# Polar anionic metabolites in Drosophila heads with neuronal α-synuclein and glial Ak1 knockdown

Fruit fly heads from four genotypes were profiled by HILIC LC-MS in negative ion mode, which detects organic acids, sugars and nucleotides. Flies expressed human α-synuclein in neurons to model Parkinson's disease, had adenylate kinase 1 (Ak1) knocked down in glia, had both, or had neither. Ak1 interconverts ADP with ATP and AMP, and its glial knockdown is reported to raise brain adenosine.

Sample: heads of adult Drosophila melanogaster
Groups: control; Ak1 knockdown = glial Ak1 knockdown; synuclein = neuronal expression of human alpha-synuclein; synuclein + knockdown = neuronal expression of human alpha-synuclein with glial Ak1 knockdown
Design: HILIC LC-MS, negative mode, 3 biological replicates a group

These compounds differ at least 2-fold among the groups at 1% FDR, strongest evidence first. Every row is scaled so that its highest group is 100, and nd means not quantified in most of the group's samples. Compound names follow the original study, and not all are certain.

| Molecule | control | Ak1 knockdown | synuclein | synuclein + knockdown |
| --- | --- | --- | --- | --- |
| Hydroxykynurenine | 33 | 79 | 70 | 100 |
| Lactic acid | 40 | 57 | 100 | 92 |
| Sucrose or Lactose or Trehalose | 37 | 31 | 100 | 32 |
| 2-Hydroxyglutaric acid | 44 | 64 | 93 | 100 |
| Adipic acid or Methylglutaric acid | 33 | 66 | 38 | 100 |
| 1-Methylxanthine | 37 | 73 | 67 | 100 |

A disaccharide signal, most likely trehalose, the main circulating sugar of insects, is highest in α-synuclein flies without the knockdown. Lactic acid is raised in both α-synuclein genotypes, and hydroxykynurenine, an intermediate of the tryptophan–kynurenine pathway that feeds eye pigment synthesis, is lowest in controls.